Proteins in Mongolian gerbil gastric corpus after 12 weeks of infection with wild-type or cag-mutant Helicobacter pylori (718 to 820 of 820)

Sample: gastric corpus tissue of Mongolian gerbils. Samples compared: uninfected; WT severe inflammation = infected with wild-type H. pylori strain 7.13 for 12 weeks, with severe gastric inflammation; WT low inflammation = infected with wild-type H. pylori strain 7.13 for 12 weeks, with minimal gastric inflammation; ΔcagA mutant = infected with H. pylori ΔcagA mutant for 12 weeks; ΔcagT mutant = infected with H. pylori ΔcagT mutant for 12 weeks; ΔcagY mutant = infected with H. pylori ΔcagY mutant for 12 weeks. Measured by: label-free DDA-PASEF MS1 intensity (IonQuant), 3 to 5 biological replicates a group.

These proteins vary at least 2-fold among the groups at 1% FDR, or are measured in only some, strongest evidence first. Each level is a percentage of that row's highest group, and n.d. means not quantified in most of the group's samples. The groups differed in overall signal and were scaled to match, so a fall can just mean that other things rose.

gene_or_accession	name	uninfected	WT severe inflammation	WT low inflammation	ΔcagA mutant	ΔcagT mutant	ΔcagY mutant
XP_021491602.1	alpha-L	n.d.	100	n.d.	n.d.	n.d.	n.d.
XP_021495636.1		n.d.	100	n.d.	n.d.	n.d.	n.d.
XP_021510428.1	[Meriones unguiculatus]	n.d.	100	n.d.	n.d.	n.d.	n.d.
XP_021490878.1	8 domain-containing protein 1	n.d.	100	n.d.	n.d.	n.d.	n.d.
XP_021485206.1	class I histocompatibility antigen	n.d.	100	n.d.	n.d.	n.d.	n.d.
XP_021485304.1	peptide transporter 2	n.d.	100	n.d.	n.d.	n.d.	n.d.
XP_021497606.1	interactor and substrate of PLK1	n.d.	100	n.d.	n.d.	n.d.	n.d.
XP_021497802.1	recognition protein 1	n.d.	100	n.d.	n.d.	n.d.	n.d.
XP_021488545.1	cytosol factor 2	n.d.	100	n.d.	n.d.	n.d.	n.d.
XP_021490316.1	ubiquitin-protein ligase DTX3L	n.d.	100	n.d.	n.d.	n.d.	n.d.
XP_021492683.1	C1r subcomponent isoform X1	n.d.	100	n.d.	n.d.	n.d.	n.d.
XP_021506879.1	dehydrogenase/oxidase isoform X1	n.d.	100	n.d.	n.d.	n.d.	n.d.
XP_021519079.1	complex subunit gamma-1 isoform X1	n.d.	100	n.d.	n.d.	n.d.	n.d.
XP_021486607.1	beta-2	n.d.	100	n.d.	n.d.	n.d.	n.d.
XP_021510351.1	[Meriones unguiculatus]	n.d.	100	n.d.	n.d.	n.d.	n.d.
XP_021517702.1	alpha-M	n.d.	100	n.d.	n.d.	n.d.	n.d.
XP_021516360.1		n.d.	100	n.d.	n.d.	n.d.	n.d.
XP_021517127.1	protein 2	n.d.	100	n.d.	n.d.	n.d.	n.d.
XP_021508901.1	alpha motif domain-containing protein 9-like	n.d.	100	n.d.	n.d.	n.d.	n.d.
XP_021509663.1	phosphorylase	n.d.	100	n.d.	n.d.	n.d.	n.d.
XP_021485889.1	protein 205-B-like	n.d.	100	n.d.	n.d.	n.d.	n.d.
XP_021497594.1	GTPase-activating protein 45 isoform X2	n.d.	100	n.d.	n.d.	n.d.	n.d.
XP_021517122.1	protein 4-like	n.d.	100	n.d.	n.d.	n.d.	n.d.
XP_021503376.1	PML-like isoform X3	n.d.	100	n.d.	n.d.	n.d.	n.d.
XP_021519286.1	ATP-dependent RNA helicase DHX30 isoform X1	n.d.	100	n.d.	n.d.	n.d.	n.d.
XP_021511601.1	tyrosine-protein phosphatase C isoform X1	n.d.	100	n.d.	n.d.	n.d.	n.d.
XP_021517121.1	protein 5-like	n.d.	100	n.d.	n.d.	n.d.	n.d.
XP_021502366.1	cytosol factor 1	n.d.	100	n.d.	n.d.	n.d.	n.d.
XP_021512719.1	[ADP-ribose] polymerase 3-like	n.d.	100	n.d.	n.d.	n.d.	n.d.
XP_021508546.1	myosin-If isoform X1	n.d.	100	n.d.	n.d.	n.d.	n.d.
XP_021485160.1	class II histocompatibility antigen	n.d.	100	n.d.	n.d.	n.d.	n.d.
XP_021511386.1		n.d.	100	n.d.	n.d.	n.d.	n.d.
XP_021489985.1	domain-containing protein 2	n.d.	100	n.d.	n.d.	n.d.	n.d.
XP_021498245.1	repressor protein YY1	n.d.	100	n.d.	n.d.	n.d.	n.d.
XP_021516664.1	maintenance of chromosomes protein 2	n.d.	100	n.d.	n.d.	n.d.	n.d.
XP_021485130.1	expressed in FDCP 6 homolog	n.d.	100	n.d.	n.d.	n.d.	n.d.
XP_021505898.1	factor NF-kappa-B p100 subunit	n.d.	100	n.d.	n.d.	n.d.	n.d.
XP_021506537.1	nuclear body protein	n.d.	100	n.d.	n.d.	n.d.	n.d.
XP_021485780.1	GTPase 1-like	n.d.	100	n.d.	n.d.	n.d.	n.d.
XP_021490328.1	[ADP-ribose] polymerase 14	n.d.	100	n.d.	n.d.	n.d.	n.d.
XP_021487284.1	of cytokinesis protein 2	n.d.	100	n.d.	n.d.	n.d.	n.d.
XP_021485299.1	class II histocompatibility antigen	n.d.	100	n.d.	n.d.	n.d.	n.d.
XP_021485666.1	class I histocompatibility antigen	n.d.	100	n.d.	n.d.	n.d.	n.d.
XP_021485317.1	subunit beta type-8	n.d.	100	n.d.	n.d.	n.d.	n.d.
XP_021487124.1	C1q subcomponent subunit A	n.d.	100	n.d.	n.d.	n.d.	n.d.
XP_021516112.1	GTPase family M protein 1-like	n.d.	100	n.d.	n.d.	n.d.	n.d.
XP_021516111.1	guanine nucleotide triphosphate-binding protein 1-like	n.d.	100	n.d.	n.d.	n.d.	n.d.
XP_021497930.1	family homolog 3	n.d.	100	n.d.	n.d.	n.d.	n.d.
XP_021493306.1	phosphatase non-receptor type 1	n.d.	100	n.d.	n.d.	n.d.	n.d.
XP_021483790.1	syndrome protein	n.d.	100	n.d.	n.d.	n.d.	n.d.
XP_021516294.1	myosin-IXb isoform X1	n.d.	100	n.d.	n.d.	n.d.	n.d.
XP_021486801.1	deiminase type-2	n.d.	100	n.d.	n.d.	n.d.	n.d.
XP_021490796.1	reductase-related protein 1	n.d.	100	n.d.	n.d.	n.d.	n.d.
XP_021504876.1	adhesion molecule 1	n.d.	100	n.d.	n.d.	n.d.	n.d.
XP_021509825.1	D4 isoform X1	n.d.	100	n.d.	n.d.	n.d.	n.d.
XP_021500287.1		n.d.	100	n.d.	n.d.	n.d.	n.d.
XP_021488643.1	subunit beta type-10	n.d.	100	n.d.	n.d.	n.d.	n.d.
XP_021508259.1	growth factor beta-binding protein 1-like	n.d.	100	n.d.	n.d.	n.d.	n.d.
XP_021505098.1	kinase VRK1	n.d.	100	n.d.	n.d.	n.d.	n.d.
XP_021482222.1	protein Rab-32	n.d.	100	n.d.	n.d.	n.d.	n.d.
XP_021485651.1	protein 203-like	n.d.	100	n.d.	n.d.	n.d.	n.d.
XP_021485887.1	class II histocompatibility antigen	n.d.	100	n.d.	n.d.	n.d.	n.d.
XP_021517565.1	IMAP family member 7-like	n.d.	100	n.d.	n.d.	n.d.	n.d.
XP_021485232.1	peptide transporter 1	n.d.	100	n.d.	n.d.	n.d.	n.d.
XP_021484722.1	domain-containing kinase-binding protein 1	n.d.	100	n.d.	n.d.	n.d.	n.d.
XP_021515637.1	bicarbonate cotransporter 3-like	n.d.	100	n.d.	n.d.	n.d.	n.d.
XP_021487127.1	C1q subcomponent subunit C	n.d.	100	n.d.	n.d.	n.d.	n.d.
XP_021505788.1	N-acetylgalactosaminyltransferase 2	n.d.	100	n.d.	n.d.	n.d.	n.d.
XP_021520573.1	[Meriones unguiculatus]	n.d.	100	n.d.	n.d.	n.d.	n.d.
XP_021496389.1	protein 2 isoform X1	n.d.	100	n.d.	n.d.	n.d.	n.d.
XP_021513412.1	Willebrand factor A domain-containing protein 5A isoform X1	n.d.	100	n.d.	n.d.	n.d.	n.d.
XP_021486547.1	isoform X1	n.d.	100	n.d.	n.d.	n.d.	n.d.
XP_021485517.1	[Meriones unguiculatus]	n.d.	100	n.d.	n.d.	n.d.	n.d.
XP_021498247.1	protein isoform X1	n.d.	100	n.d.	n.d.	n.d.	n.d.
XP_021514474.1	integrator 2	n.d.	100	n.d.	n.d.	n.d.	n.d.
XP_021517125.1	protein LOC110564147 isoform X1	n.d.	100	n.d.	n.d.	n.d.	n.d.
XP_021503914.1	myosin-Ig isoform X1	n.d.	100	n.d.	n.d.	n.d.	n.d.
XP_021507010.1	class I histocompatibility antigen	n.d.	100	n.d.	n.d.	n.d.	n.d.
XP_021489390.1	class II histocompatibility antigen gamma chain isoform X2	n.d.	100	n.d.	n.d.	n.d.	n.d.
XP_021487500.1	vav isoform X1	n.d.	100	n.d.	n.d.	n.d.	n.d.
XP_021507250.1	maintenance of chromosomes protein 4	n.d.	100	n.d.	n.d.	n.d.	n.d.
XP_021517566.1	IMAP family member 8	n.d.	100	n.d.	n.d.	n.d.	n.d.
XP_021492117.1	replication licensing factor MCM3	n.d.	100	n.d.	n.d.	n.d.	n.d.
XP_021518265.1	b-245 heavy chain	n.d.	100	n.d.	n.d.	n.d.	n.d.
XP_021494040.1	metalloproteinase-9	n.d.	100	n.d.	n.d.	n.d.	n.d.
XP_021508643.1	[Meriones unguiculatus]	n.d.	100	n.d.	n.d.	n.d.	n.d.
XP_021504300.1	replication licensing factor MCM6	n.d.	100	n.d.	n.d.	n.d.	n.d.
XP_021493392.1	guanine nucleotide exchange factor 2 isoform X1	n.d.	100	n.d.	n.d.	n.d.	n.d.
XP_021495807.1	immunoglobulin receptor	n.d.	100	n.d.	n.d.	n.d.	n.d.
XP_021500267.1	[Meriones unguiculatus]	n.d.	100	n.d.	n.d.	n.d.	n.d.
XP_021507005.1	class I histocompatibility antigen	n.d.	100	n.d.	n.d.	n.d.	n.d.
XP_021482141.1	reticulum aminopeptidase 1 isoform X1	n.d.	100	n.d.	n.d.	n.d.	n.d.
XP_021495067.1	ubiquitin-protein ligase RNF213	n.d.	100	n.d.	n.d.	n.d.	n.d.
XP_021486383.1		n.d.	100	n.d.	n.d.	n.d.	n.d.
XP_021494435.1	B10 isoform X1	n.d.	100	n.d.	n.d.	n.d.	n.d.
XP_021502760.1	affinity immunoglobulin gamma Fc region receptor II-like isoform X2	n.d.	100	n.d.	n.d.	n.d.	n.d.
XP_021517574.1	IMAP family member 4-like	n.d.	100	n.d.	n.d.	n.d.	n.d.
XP_021485293.1	QUALITY PROTEIN: H-2 class II histocompatibility antigen	n.d.	100	n.d.	n.d.	n.d.	n.d.
XP_021497045.1	guanine nucleotide triphosphate-binding protein 1-like	n.d.	100	n.d.	n.d.	n.d.	n.d.
XP_021492441.1	C3 botulinum toxin substrate 2 isoform X1	n.d.	100	n.d.	n.d.	n.d.	n.d.
XP_021486909.1	b-245 light chain	n.d.	100	n.d.	n.d.	n.d.	n.d.
XP_021494702.1	nucleoside phosphorylase	n.d.	100	n.d.	n.d.	n.d.	n.d.
XP_021502809.1	affinity immunoglobulin epsilon receptor subunit gamma	n.d.	100	n.d.	n.d.	n.d.	n.d.